## Interferon-gamma time course in PTP4A1-silenced human NCI-H1944 lung adenocarcinoma cells (1 to 355 of 711)

NCI-H1944 lung adenocarcinoma cells were transfected with an siRNA against PTP4A1 (PRL-1), a farnesylated protein tyrosine phosphatase that the study links to interferon signaling. Forty-eight hours after transfection the cells received 10 ng/ml interferon-gamma for 30 minutes, 24, 48 or 72 hours, or no stimulation, and whole-cell proteomes were compared. IFN-γ acts through JAK-STAT1 signaling and IRF1 to induce antigen-presentation and antiviral genes.

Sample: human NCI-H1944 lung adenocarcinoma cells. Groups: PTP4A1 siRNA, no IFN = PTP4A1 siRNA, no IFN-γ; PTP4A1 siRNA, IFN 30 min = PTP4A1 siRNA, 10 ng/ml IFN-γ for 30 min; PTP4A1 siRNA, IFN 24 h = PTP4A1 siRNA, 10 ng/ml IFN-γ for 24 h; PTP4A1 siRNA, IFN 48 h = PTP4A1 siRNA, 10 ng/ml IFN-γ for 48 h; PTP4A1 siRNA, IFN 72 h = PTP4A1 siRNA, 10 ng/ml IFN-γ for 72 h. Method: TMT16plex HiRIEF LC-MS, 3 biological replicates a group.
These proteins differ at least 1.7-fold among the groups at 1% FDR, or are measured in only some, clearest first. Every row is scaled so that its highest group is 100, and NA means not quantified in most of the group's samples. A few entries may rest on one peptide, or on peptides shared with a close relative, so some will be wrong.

symbol	protein id	description	PTP4A1 siRNA, no IFN	PTP4A1 siRNA, IFN 30 min	PTP4A1 siRNA, IFN 24 h	PTP4A1 siRNA, IFN 48 h	PTP4A1 siRNA, IFN 72 h
KLHDC7B	Q96G42	Kelch domain-containing protein 7B	10	11	16	100	55
HLA-F	P30511	HLA class I histocompatibility antigen, alpha chain F	16	16	47	87	100
HLA-DRA	P01903	HLA class II histocompatibility antigen, DR alpha chain	13	13	41	92	100
CD74	P04233	HLA class II histocompatibility antigen gamma chain	14	13	69	100	80
GBP4	Q96PP9	Guanylate-binding protein 4	18	16	100	59	38
GBP5	Q96PP8	Guanylate-binding protein 5	17	16	84	100	75
NEXN	Q0ZGT2	Nexilin	16	16	100	95	65
GBP1	P32455	Guanylate-binding protein 1	22	20	97	100	80
BTN3A3	O00478	Butyrophilin subfamily 3 member A3	19	19	48	79	100
GBP7	Q8N8V2	Guanylate-binding protein 7	21	20	100	55	40
TTLL6	Q8N841	Tubulin polyglutamylase TTLL6	17	14	40	72	100
PARP3	Q9Y6F1	Protein mono-ADP-ribosyltransferase PARP3	22	22	100	41	32
ANLN	Q9NQW6	Anillin	100	100	65	36	24
UNC5B	Q8IZJ1	Netrin receptor UNC5B	20	19	23	100	83
WARS1	P23381	Tryptophan--tRNA ligase, cytoplasmic	27	26	67	100	99
IRF1	P10914	Interferon regulatory factor 1	23	22	100	61	43
PIGR	P01833	Polymeric immunoglobulin receptor	25	23	56	72	100
HLA-A	P04439	HLA class I histocompatibility antigen, A alpha chain	28	26	42	70	100
SLC15A3	Q8IY34	Solute carrier family 15 member 3	16	17	72	100	84
SCEL	O95171	Sciellin	97	100	48	30	26
HLA-G	P17693	HLA class I histocompatibility antigen, alpha chain G	23	21	50	80	100
CTSS	P25774	Cathepsin S	26	25	70	80	100
IDO1	P14902	Indoleamine 2,3-dioxygenase 1	24	22	100	95	71
ODC1	P11926	Ornithine decarboxylase	100	96	30	25	23
CLIC2	O15247	Chloride intracellular channel protein 2	27	26	77	97	100
MX2	P20592	Interferon-induced GTP-binding protein Mx2	25	25	51	87	100
CD274	Q9NZQ7	Programmed cell death 1 ligand 1	29	25	95	100	89
PSMB10	P40306	Proteasome subunit beta type-10	29	26	76	93	100
SKA1	Q96BD8	SKA complex subunit 1	97	100	76	61	27
GTSE1	Q9NYZ3	G2 and S phase-expressed protein 1	94	100	55	43	27
UBE2L6	O14933	Ubiquitin/ISG15-conjugating enzyme E2 L6	30	29	100	96	75
TAP1	Q03518	Antigen peptide transporter 1	30	29	94	100	100
CXCL10	P02778	C-X-C motif chemokine 10	22	21	100	44	36
CDC20	Q12834	Cell division cycle protein 20 homolog	92	100	48	31	22
E2F8	A0AVK6	Transcription factor E2F8	90	94	100	34	25
TRIM22	Q8IYM9	E3 ubiquitin-protein ligase TRIM22	31	28	100	99	89
GIMAP2	Q9UG22	GTPase IMAP family member 2	33	30	100	95	84
TXNIP	Q9H3M7	Thioredoxin-interacting protein	26	26	35	100	75
UBE2C	O00762	Ubiquitin-conjugating enzyme E2 C	94	100	46	31	22
CDCA3	Q99618	Cell division cycle-associated protein 3	95	100	57	42	27
HLA-B	P01889	HLA class I histocompatibility antigen, B alpha chain	30	29	46	79	100
BIRC5	O15392	Baculoviral IAP repeat-containing protein 5	95	100	54	44	25
BATF2	Q8N1L9	Basic leucine zipper transcriptional factor ATF-like 2	27	26	100	86	55
KIF22	Q14807	Kinesin-like protein KIF22	95	100	81	58	31
APOL6	Q9BWW8	Apolipoprotein L6	32	30	61	100	87
TYMS	P04818	Thymidylate synthase	96	100	59	31	27
SAMHD1	Q9Y3Z3	Deoxynucleoside triphosphate triphosphohydrolase SAMHD1	33	33	85	97	100
RAD18	Q9NS91	E3 ubiquitin-protein ligase RAD18	100	98	76	39	29
IFI16	Q16666	Gamma-interferon-inducible protein 16	33	32	67	92	100
CLSPN	Q9HAW4	Claspin	100	94	77	37	31
GSDMB	Q8TAX9	Gasdermin-B	36	30	78	100	99
TPX2	Q9ULW0	Targeting protein for Xklp2	100	100	67	50	31
CMPK2	Q5EBM0	UMP-CMP kinase 2, mitochondrial	31	31	99	100	98
TOP2A	P11388	DNA topoisomerase 2-alpha	98	100	62	54	30
SLFN5	Q08AF3	Schlafen family member 5	33	31	51	100	87
MKI67	P46013	Proliferation marker protein Ki-67	98	100	81	54	31
MCM10	Q7L590	Protein MCM10 homolog	96	90	100	37	28
FAM111B	Q6SJ93	Serine protease FAM111B	97	100	74	43	32
BTN3A2	P78410	Butyrophilin subfamily 3 member A2	35	33	54	81	100
CHEK1	O14757	Serine/threonine-protein kinase Chk1	98	100	61	34	29
DLGAP5	Q15398	Disks large-associated protein 5	95	100	69	49	32
DEPDC1	Q5TB30	DEP domain-containing protein 1A	98	100	56	53	29
HMMR	O75330	Hyaluronan mediated motility receptor	99	100	70	56	33
CDCA7	Q9BWT1	Cell division cycle-associated protein 7	100	90	38	29	32
RRM2	P31350	Ribonucleoside-diphosphate reductase subunit M2	86	100	73	39	32
UBE2T	Q9NPD8	Ubiquitin-conjugating enzyme E2 T	98	100	57	38	32
SLC43A1	O75387	Large neutral amino acids transporter small subunit 3	36	36	32	60	100
CCND3	P30281	G1/S-specific cyclin-D3	100	93	30	39	49
CENPF	P49454	Centromere protein F	99	100	64	50	34
CDC25C	P30307	M-phase inducer phosphatase 3	94	100	71	72	29
RRM1	P23921	Ribonucleoside-diphosphate reductase large subunit	98	100	81	44	33
TCP11L2	Q8N4U5	T-complex protein 11-like protein 2	41	39	35	78	100
TK1	P04183	Thymidine kinase, cytosolic	94	100	78	48	31
ATF4	P18848	Cyclic AMP-dependent transcription factor ATF-4	30	27	100	77	63
GBP3	Q9H0R5	Guanylate-binding protein 3	34	30	100	74	55
TACC3	Q9Y6A5	Transforming acidic coiled-coil-containing protein 3	95	100	81	61	34
FAM83D	Q9H4H8	Protein FAM83D	96	100	65	53	31
H1-0	P07305	Histone H1.0	33	32	36	78	100
AURKA	O14965	Aurora kinase A	100	100	61	41	27
VCAM1	P19320	Vascular cell adhesion protein 1	37	36	94	86	100
CKAP2L	Q8IYA6	Cytoskeleton-associated protein 2-like	98	100	66	51	34
KPNA2	P52292	Importin subunit alpha-1	97	100	75	47	36
PSRC1	Q6PGN9	Proline/serine-rich coiled-coil protein 1	100	88	37	38	23
SKA3	Q8IX90	Spindle and kinetochore-associated protein 3	100	100	85	65	32
HAPLN3	Q96S86	Hyaluronan and proteoglycan link protein 3	30	29	100	58	43
LRG1	P02750	Leucine-rich alpha-2-glycoprotein	100	96	38	36	49
SKP2	Q13309	S-phase kinase-associated protein 2	95	100	58	35	34
MIS18A	Q9NYP9	Protein Mis18-alpha	100	97	59	50	30
CKS2	P33552	Cyclin-dependent kinases regulatory subunit 2	93	100	48	41	27
SAMD9L	Q8IVG5	Sterile alpha motif domain-containing protein 9-like	39	38	94	100	98
SGO1	Q5FBB7	Shugoshin 1	100	97	69	54	19
NEIL3	Q8TAT5	Endonuclease 8-like 3	99	100	83	49	34
TAP2	Q03519	Antigen peptide transporter 2	35	33	77	94	100
TRIB3	Q96RU7	Tribbles homolog 3	35	33	100	76	66
HLA-E	P13747	HLA class I histocompatibility antigen, alpha chain E	36	35	100	87	77
CDCA2	Q69YH5	Cell division cycle-associated protein 2	100	99	71	61	36
B2M	P61769	Beta-2-microglobulin	36	36	57	89	100
PLK1	P53350	Serine/threonine-protein kinase PLK1	100	96	54	52	35
RNF213	Q63HN8	E3 ubiquitin-protein ligase RNF213	39	38	100	94	79
VDR	P11473	Vitamin D3 receptor	100	97	55	34	39
CDCA8	Q53HL2	Borealin	100	100	65	55	35
LAP3	P28838	Cytosol aminopeptidase	39	39	90	100	97
ECT2	Q9H8V3	Protein ECT2	100	98	69	54	37
OAS2	P29728	2'-5'-oligoadenylate synthase 2	36	35	98	100	87
SPAG5	Q96R06	Sperm-associated antigen 5	98	100	84	55	35
KMT5A	Q9NQR1	N-lysine methyltransferase KMT5A	96	100	53	42	29
HLA-C	P10321	HLA class I histocompatibility antigen, C alpha chain	37	38	59	92	100
CDK1	P06493	Cyclin-dependent kinase 1	99	100	82	58	38
C4orf46	Q504U0	Renal cancer differentiation gene 1 protein	85	100	53	39	33
WDR76	Q9H967	WD repeat-containing protein 76	100	98	87	54	33
KCNJ2	P63252	Inward rectifier potassium channel 2	33	31	45	100	99
TNFRSF10D	Q9UBN6	Tumor necrosis factor receptor superfamily member 10D	51	48	33	72	100
ZWINT	O95229	Outer kinetochore KNL1 complex subunit ZWINT	94	100	69	41	34
CCNB1	P14635	G2/mitotic-specific cyclin-B1	95	100	62	54	35
KIF11	P52732	Kinesin-like protein KIF11	98	100	80	65	38
DEPDC1B	Q8WUY9	DEP domain-containing protein 1B	100	100	63	50	31
KNL1	Q8NG31	Outer kinetochore KNL1 complex subunit KNL1	99	100	80	55	39
GJA1	P17302	Gap junction alpha-1 protein	44	45	32	50	100
UBD	O15205	Ubiquitin D	38	37	100	78	71
GBP2	P32456	Guanylate-binding protein 2	36	36	100	93	80
APOL2	Q9BQE5	Apolipoprotein L2	37	35	93	98	100
VWA1	Q6PCB0	von Willebrand factor A domain-containing protein 1	100	97	38	52	90
RAD51AP1	Q96B01	RAD51-associated protein 1	93	100	68	44	30
BTN3A1	O00481	Butyrophilin subfamily 3 member A1	34	31	51	78	100
WEE1	P30291	Wee1-like protein kinase	97	100	78	54	37
CLCNKB	P51801	Chloride channel protein ClC-Kb	34	33	100	91	83
CDC25B	P30305	M-phase inducer phosphatase 2	100	93	53	52	40
TIPIN	Q9BVW5	TIMELESS-interacting protein	98	100	83	56	38
CYBRD1	Q53TN4	Plasma membrane ascorbate-dependent reductase CYBRD1	37	35	33	49	100
GMNN	O75496	Geminin	100	97	84	41	35
PHF11	Q9UIL8	PHD finger protein 11	58	56	100	51	39
SHCBP1	Q8NEM2	SHC SH2 domain-binding protein 1	98	100	75	59	38
LCN2	P80188	Neutrophil gelatinase-associated lipocalin	60	58	36	78	100
ATAD2	Q6PL18	ATPase family AAA domain-containing protein 2	100	100	83	53	41
CHAF1B	Q13112	Chromatin assembly factor 1 subunit B	100	100	92	57	41
EXO1	Q9UQ84	Exonuclease 1	100	100	82	50	36
BRIP1	Q9BX63	Fanconi anemia group J protein	99	100	92	57	38
ISG20	Q96AZ6	Interferon-stimulated gene 20 kDa protein	38	38	100	77	47
ARHGAP11A	Q6P4F7	Rho GTPase-activating protein 11A	100	100	65	51	38
TTK	P33981	Dual specificity protein kinase TTK	100	99	70	58	41
PML	P29590	Protein PML	44	42	89	97	100
XAF1	Q6GPH4	XIAP-associated factor 1	44	40	100	82	64
MTTP	P55157	Microsomal triglyceride transfer protein large subunit	37	36	83	92	100
KIF20B	Q96Q89	Kinesin-like protein KIF20B	100	100	77	58	41
KIF20A	O95235	Kinesin-like protein KIF20A	100	95	50	47	37
NDC80	O14777	Kinetochore protein NDC80 homolog	96	100	77	60	38
SPC25	Q9HBM1	Kinetochore protein Spc25	100	99	84	61	40
FTH1	P02794	Ferritin heavy chain	41	41	44	63	100
CENPE	Q02224	Centromere-associated protein E	99	100	61	51	42
FGFBP1	Q14512	Fibroblast growth factor-binding protein 1	100	98	48	41	44
GPSM2	P81274	G-protein-signaling modulator 2	100	98	56	54	40
PSMB9	P28065	Proteasome subunit beta type-9	42	41	86	100	97
ICAM1	P05362	Intercellular adhesion molecule 1	43	42	79	88	100
TRAFD1	O14545	TRAF-type zinc finger domain-containing protein 1	38	36	100	57	41
CDCA5	Q96FF9	Sororin	98	100	91	68	39
LAMP3	Q9UQV4	Lysosome-associated membrane glycoprotein 3	39	38	70	100	95
BUB1B	O60566	Mitotic checkpoint serine/threonine-protein kinase BUB1 beta	98	100	76	52	40
MTFR2	Q6P444	Mitochondrial fission regulator 2	99	100	83	57	38
IL1R2	P27930	Interleukin-1 receptor type 2	100	93	40	54	76
GBP6	Q6ZN66	Guanylate-binding protein 6	46	41	100	92	69
PKMYT1	Q99640	Membrane-associated tyrosine- and threonine-specific cdc2-inhibitory kinase	100	100	82	53	40
KIFC1	Q9BW19	Kinesin-like protein KIFC1	99	100	78	59	39
CHAF1A	Q13111	Chromatin assembly factor 1 subunit A	100	100	97	57	39
KIF18A	Q8NI77	Kinesin-like protein KIF18A	77	76	100	64	37
APOL1	O14791	Apolipoprotein L1	35	34	100	57	39
DNMT1	P26358	DNA (cytosine-5)-methyltransferase 1	97	100	92	55	42
IFIH1	Q9BYX4	Interferon-induced helicase C domain-containing protein 1	42	42	100	77	54
KNSTRN	Q9Y448	Small kinetochore-associated protein	98	100	88	61	41
USP1	O94782	Ubiquitin carboxyl-terminal hydrolase 1	100	97	52	45	43
C15orf48	C15orf48	chromosome 15 open reading frame 48	41	40	57	85	100
UHRF1	Q96T88	E3 ubiquitin-protein ligase UHRF1	100	98	84	59	41
UBE2S	Q16763	Ubiquitin-conjugating enzyme E2 S	98	100	67	67	37
C2	P06681	Complement C2	38	36	82	100	91
KIF18B	Q86Y91	Kinesin-like protein KIF18B	100	99	75	46	36
OLFM1	Q99784	Noelin	70	67	38	67	100
IGFBP1	P08833	Insulin-like growth factor-binding protein 1	55	56	37	86	100
INCENP	Q9NQS7	Inner centromere protein	100	99	73	58	41
SLC6A9	P48067	Sodium- and chloride-dependent glycine transporter 1	46	42	42	78	100
TMBIM6	P55061	Bax inhibitor 1	49	46	38	91	100
ATAD5	Q96QE3	ATPase family AAA domain-containing protein 5	98	100	90	56	43
SGK2	Q9HBY8	Serine/threonine-protein kinase Sgk2	89	100	68	43	52
ESCO2	Q56NI9	N-acetyltransferase ESCO2	100	99	97	48	37
NCOA4	Q13772	Nuclear receptor coactivator 4	45	46	44	77	100
SLC38A2	Q96QD8	Sodium-coupled neutral amino acid symporter 2	34	34	50	83	100
ASPHD2	Q6ICH7	Aspartate beta-hydroxylase domain-containing protein 2	30	27	100	96	64
TLR3	O15455	Toll-like receptor 3	43	45	89	100	97
CEACAM1	P13688	Cell adhesion molecule CEACAM1	36	40	67	83	100
STAT2	P52630	Signal transducer and activator of transcription 2	43	45	100	96	81
RNF19A	Q9NV58	E3 ubiquitin-protein ligase RNF19A	48	48	42	67	100
RAD54L	Q92698	DNA repair and recombination protein RAD54-like	98	100	80	50	34
DIAPH3	Q9NSV4	Protein diaphanous homolog 3	100	97	93	77	43
NUSAP1	Q9BXS6	Nucleolar and spindle-associated protein 1	100	95	60	54	35
LBP	P18428	Lipopolysaccharide-binding protein	100	98	50	39	59
ALDH1L2	Q3SY69	Mitochondrial 10-formyltetrahydrofolate dehydrogenase	45	45	45	78	100
SMTN	P53814	Smoothelin	100	99	52	48	42
RAD51	Q06609	DNA repair protein RAD51 homolog 1	100	95	83	62	43
DHRS2	Q13268	Dehydrogenase/reductase SDR family member 2, mitochondrial	42	46	55	88	100
CEMIP	Q8WUJ3	Cell migration-inducing and hyaluronan-binding protein	43	43	46	100	84
IFIT3	O14879	Interferon-induced protein with tetratricopeptide repeats 3	43	42	100	81	62
NIBAN1	Q9BZQ8	Protein Niban 1	48	49	45	90	100
RBCK1	Q9BYM8	RanBP-type and C3HC4-type zinc finger-containing protein 1	45	46	68	100	86
FSTL1	Q12841	Follistatin-related protein 1	100	93	37	45	41
IRS2	Q9Y4H2	Insulin receptor substrate 2	47	49	43	80	100
CEP55	Q53EZ4	Centrosomal protein of 55 kDa	97	100	70	64	44
HJURP	Q8NCD3	Holliday junction recognition protein	100	100	79	73	41
PBK	Q96KB5	Lymphokine-activated killer T-cell-originated protein kinase	98	100	92	65	36
DYNC2I2	Q96EX3	Cytoplasmic dynein 2 intermediate chain 2	100	97	69	47	41
NBR1	Q14596	Next to BRCA1 gene 1 protein	44	43	48	76	100
BUB1	O43683	Mitotic checkpoint serine/threonine-protein kinase BUB1	100	100	70	56	42
LRP10	Q7Z4F1	Low-density lipoprotein receptor-related protein 10	52	51	41	62	100
RNF167	Q9H6Y7	E3 ubiquitin-protein ligase RNF167	47	53	34	65	100
SPDL1	Q96EA4	Protein Spindly	96	100	72	58	44
EPHA1	P21709	Ephrin type-A receptor 1	100	94	53	33	35
SP110	Q9HB58	Sp110 nuclear body protein	44	44	100	85	68
CKAP2	Q8WWK9	Cytoskeleton-associated protein 2	98	100	76	68	44
GTPBP2	Q9BX10	GTP-binding protein 2	47	46	55	100	87
SPTB	P11277	Spectrin beta chain, erythrocytic	37	41	40	100	62
SGO2	Q562F6	Shugoshin 2	97	100	75	55	41
HELLS	Q9NRZ9	Lymphoid-specific helicase	98	100	78	42	37
ATF3	P18847	Cyclic AMP-dependent transcription factor ATF-3	47	40	100	85	65
IL32	P24001	Interleukin-32	45	44	100	80	74
CDKN1A	P38936	Cyclin-dependent kinase inhibitor 1	77	83	37	56	100
PHLDA2	Q53GA4	Pleckstrin homology-like domain family A member 2	81	100	58	35	56
FAM83A	Q86UY5	Protein FAM83A	100	98	45	62	67
ISG15	P05161	Ubiquitin-like protein ISG15	43	46	66	89	100
IFI44L	Q53G44	Interferon-induced protein 44-like	40	43	85	100	98
FADS2	O95864	Acyl-CoA 6-desaturase	97	100	71	44	66
SOD2	P04179	Superoxide dismutase [Mn], mitochondrial	46	46	59	71	100
CSF1	P09603	Macrophage colony-stimulating factor 1	54	45	98	98	100
UBL3	O95164	Ubiquitin-like protein 3	80	75	40	75	100
BARD1	Q99728	BRCA1-associated RING domain protein 1	100	96	92	63	45
NRAP	Q86VF7	Nebulin-related-anchoring protein	57	58	39	67	100
SERPING1	P05155	Plasma protease C1 inhibitor	33	21	100	98	90
BRCA1	P38398	Breast cancer type 1 susceptibility protein	100	100	88	62	47
NEBL	O76041	Nebulette	41	43	55	80	100
TMEM59	Q9BXS4	Transmembrane protein 59	42	41	42	71	100
OAT	P04181	Ornithine aminotransferase, mitochondrial	100	100	72	51	48
UGT3A1	Q6NUS8	UDP-glucuronosyltransferase 3A1	100	98	83	54	44
TAPBPL	Q9BX59	Tapasin-related protein	48	48	92	100	100
SESN2	P58004	Sestrin-2	50	45	68	100	80
GABRD	O14764	Gamma-aminobutyric acid receptor subunit delta	36	27	100	96	73
CDT1	Q9H211	DNA replication factor Cdt1	100	97	73	53	43
AGT	P01019	Angiotensinogen	65	63	43	50	100
SPINT1	O43278	Kunitz-type protease inhibitor 1	68	69	42	66	100
ETV7	Q9Y603	Transcription factor ETV7	33	31	100	48	35
NUF2	Q9BZD4	Kinetochore protein Nuf2	97	100	75	60	47
PRC1	O43663	Protein regulator of cytokinesis 1	100	99	76	58	47
CD38	P28907	ADP-ribosyl cyclase/cyclic ADP-ribose hydrolase 1	44	42	100	99	97
TRANK1	O15050	TPR and ankyrin repeat-containing protein 1	49	48	87	98	100
PRR11	Q96HE9	Proline-rich protein 11	98	100	53	56	46
DPYD	Q12882	Dihydropyrimidine dehydrogenase [NADP(+)]	45	43	100	95	87
GDPD1	Q8N9F7	Lysophospholipase D GDPD1	47	50	48	75	100
ESPL1	Q14674	Separin	99	100	79	64	45
MRFAP1	Q9Y605	MORF4 family-associated protein 1	97	100	47	59	63
GJB1	P08034	Gap junction beta-1 protein	98	100	50	37	52
PPP1R15A	O75807	Protein phosphatase 1 regulatory subunit 15A	41	35	100	56	42
GABRA2	P47869	Gamma-aminobutyric acid receptor subunit alpha-2	97	100	77	51	46
PRAME	P78395	Melanoma antigen preferentially expressed in tumors	94	100	38	38	56
MASTL	Q96GX5	Serine/threonine-protein kinase greatwall	99	100	96	66	43
IQGAP3	Q86VI3	Ras GTPase-activating-like protein IQGAP3	98	100	78	61	45
CENPH	Q9H3R5	Centromere protein H	100	99	87	58	45
NSD2	O96028	Histone-lysine N-methyltransferase NSD2	95	100	85	58	45
RNASE11	Q8TAA1	Putative inactive ribonuclease 11	48	53	100	94	84
DTL	Q9NZJ0	Denticleless protein homolog	100	100	100	65	44
TMEM164	Q5U3C3	Transmembrane protein 164	97	100	75	50	35
SLC16A4	O15374	Monocarboxylate transporter 5	47	46	42	73	100
CRYAB	P02511	Alpha-crystallin B chain	91	100	59	43	36
KIF2C	Q99661	Kinesin-like protein KIF2C	100	95	79	86	46
PLA2G2A	P14555	Phospholipase A2, membrane associated	36	41	82	96	100
BLM	P54132	RecQ-like DNA helicase BLM	100	97	94	70	47
CCNB2	O95067	G2/mitotic-specific cyclin-B2	100	98	68	67	45
FIGNL1	Q6PIW4	Fidgetin-like protein 1	100	100	91	66	48
WDR25	Q64LD2	WD repeat-containing protein 25	43	46	100	82	70
USP37	Q86T82	Ubiquitin carboxyl-terminal hydrolase 37	100	93	75	52	32
FGFR1	P11362	Fibroblast growth factor receptor 1	100	100	49	42	54
NFIX	Q14938	Nuclear factor 1 X-type	49	52	69	94	100
SMIM14	Q96QK8	Small integral membrane protein 14	43	41	50	100	96
SP100	P23497	Nuclear autoantigen Sp-100	51	50	99	100	94
MAD2L1	Q13257	Mitotic spindle assembly checkpoint protein MAD2A	94	100	92	66	44
SIVA1	O15304	Apoptosis regulatory protein Siva	97	100	46	67	62
NLRC5	Q86WI3	Protein NLRC5	50	49	100	96	79
ARL4C	P56559	ADP-ribosylation factor-like protein 4C	100	87	62	43	50
KCNK5	O95279	Potassium channel subfamily K member 5	46	42	43	76	100
CCL5	P13501	C-C motif chemokine 5	100	81	55	35	32
STX11	O75558	Syntaxin-11	47	47	70	90	100
CDKN1B	P46527	Cyclin-dependent kinase inhibitor 1B	48	48	44	73	100
CDC7	O00311	Cell division cycle 7-related protein kinase	100	97	81	60	44
IFIT5	Q13325	Interferon-induced protein with tetratricopeptide repeats 5	48	48	92	100	89
CENPK	Q9BS16	Centromere protein K	92	100	84	59	45
H1-10	Q92522	Histone H1.10	49	47	58	100	98
BAZ1A	Q9NRL2	Bromodomain adjacent to zinc finger domain protein 1A	70	68	100	60	47
ORC6	Q9Y5N6	Origin recognition complex subunit 6	99	100	86	62	44
SLC7A2	P52569	Cationic amino acid transporter 2	47	46	53	83	100
TRIM16	O95361	Tripartite motif-containing protein 16	96	100	83	62	45
SPTA1	P02549	Spectrin alpha chain, erythrocytic 1	51	47	80	96	100
SCLT1	Q96NL6	Sodium channel and clathrin linker 1	97	100	89	56	46
C1orf43	Q9BWL3	Protein C1orf43	87	95	48	87	100
WDHD1	O75717	WD repeat and HMG-box DNA-binding protein 1	99	100	94	67	49
ZNF367	Q7RTV3	Zinc finger protein 367	99	100	78	54	44
LIG1	P18858	DNA ligase 1	100	100	91	62	50
EPSTI1	Q96J88	Epithelial-stromal interaction protein 1	50	44	100	90	78
SLC6A15	Q9H2J7	Sodium-dependent neutral amino acid transporter B(0)AT2	40	36	43	100	88
KIF4A	O95239	Chromosome-associated kinesin KIF4A	100	99	93	69	49
TAGLN	Q01995	Transgelin	98	100	77	67	49
CDC6	Q99741	Cell division control protein 6 homolog	100	91	56	50	40
SLC38A1	Q9H2H9	Sodium-coupled neutral amino acid symporter 1	46	48	50	100	97
ASF1B	Q9NVP2	Histone chaperone ASF1B	100	86	61	42	36
NAA40	Q86UY6	N-alpha-acetyltransferase 40	96	100	83	53	49
KIF14	Q15058	Kinesin-like protein KIF14	100	99	86	68	49
HLA-DMA	P28067	HLA class II histocompatibility antigen, DM alpha chain	47	45	63	72	100
AURKB	Q96GD4	Aurora kinase B	97	100	65	53	40
AXL	P30530	Tyrosine-protein kinase receptor UFO	56	51	39	100	47
UBA7	P41226	Ubiquitin-like modifier-activating enzyme 7	49	47	88	95	100
HMGCS1	Q01581	Hydroxymethylglutaryl-CoA synthase, cytoplasmic	96	100	84	52	51
CTNNAL1	Q9UBT7	Alpha-catulin	99	100	60	62	51
ZC3H6	P61129	Zinc finger CCCH domain-containing protein 6	47	46	50	83	100
MSX2	P35548	Homeobox protein MSX-2	55	51	94	100	98
FANCI	Q9NVI1	Fanconi anemia group I protein	97	100	99	74	50
CLGN	O14967	Calmegin	50	51	51	75	100
PSTPIP2	Q9H939	Proline-serine-threonine phosphatase-interacting protein 2	47	49	79	98	100
MX1	P20591	Interferon-induced GTP-binding protein Mx1	47	49	97	100	94
STAT1	P42224	Signal transducer and activator of transcription 1-alpha/beta	52	52	99	100	90
SPON1	Q9HCB6	Spondin-1	100	99	50	48	57
ADGRG1	Q9Y653	Adhesion G-protein coupled receptor G1	90	86	36	87	100
CREB3L2	Q70SY1	Cyclic AMP-responsive element-binding protein 3-like protein 2	89	89	44	100	85
CDC45	O75419	Cell division control protein 45 homolog	96	100	90	65	47
JAG1	P78504	Protein jagged-1	51	47	82	80	100
MMP15	P51511	Matrix metalloproteinase-15	99	100	46	47	59
LZTS1	Q9Y250	Leucine zipper putative tumor suppressor 1	50	48	100	68	76
CENPU	Q71F23	Centromere protein U	100	96	89	65	45
LRRK2	Q5S007	Leucine-rich repeat serine/threonine-protein kinase 2	50	50	100	92	86
MELK	Q14680	Maternal embryonic leucine zipper kinase	100	100	87	65	50
HIPK4	Q8NE63	Homeodomain-interacting protein kinase 4	37	38	90	100	96
PSMC3IP	Q9P2W1	Homologous-pairing protein 2 homolog	100	96	94	69	45
TMA7	Q9Y2S6	Translation machinery-associated protein 7	95	100	74	46	55
KIF23	Q02241	Kinesin-like protein KIF23	100	97	86	70	49
CASP2	P42575	Caspase-2	98	100	87	57	51
GAS2L3	Q86XJ1	GAS2-like protein 3	95	100	63	55	45
SNED1	Q8TER0	Sushi, nidogen and EGF-like domain-containing protein 1	50	44	41	63	100
SELENOP	P49908	Selenoprotein P	55	100	47	43	37
RAD54B	Q9Y620	DNA repair and recombination protein RAD54B	98	100	91	68	49
SNAP25	P60880	Synaptosomal-associated protein 25	50	46	51	65	100
PRR5L	Q6MZQ0	Proline-rich protein 5-like	100	96	58	42	45
MIS18BP1	Q6P0N0	Mis18-binding protein 1	100	100	87	65	45
CD47	Q08722	Leukocyte surface antigen CD47	51	52	87	96	100
RBL2	Q08999	Retinoblastoma-like protein 2	51	51	51	76	100
PTGS2	P35354	Prostaglandin G/H synthase 2	87	92	100	57	48
TCEAL9	Q9UHQ7	Transcription elongation factor A protein-like 9	78	81	46	100	99
ATG4B	Q9Y4P1	Cysteine protease ATG4B	100	98	95	62	46
DGLUCY	Q7Z3D6	D-glutamate cyclase, mitochondrial	41	40	47	67	100
NAV1	Q8NEY1	Neuron navigator 1	100	95	79	56	52
AKIRIN2	Q53H80	Akirin-2	100	97	64	53	46
SKA2	Q8WVK7	Spindle and kinetochore-associated protein 2	99	100	79	70	50
PCK2	Q16822	Phosphoenolpyruvate carboxykinase [GTP], mitochondrial	55	54	51	78	100
FBXO5	Q9UKT4	F-box only protein 5	100	97	66	47	44

Interferon-induced proteins rise from 24 hours onwards, including guanylate-binding proteins, IRF1, IDO1, the immunoproteasome subunit PSMB10, PD-L1 (CD274) and MHC class I and class II components such as HLA-A, HLA-DRA and CD74. IRF1, GBP4 and GBP7 peak at 24 hours, while HLA-F, HLA-DRA and MX2 are highest at 48 to 72 hours. Mitotic and kinetochore proteins such as ANLN, SKA1, NUF2 and KIF18B decline progressively; because later samples were also cultured longer, this may partly reflect cell density rather than IFN-γ alone.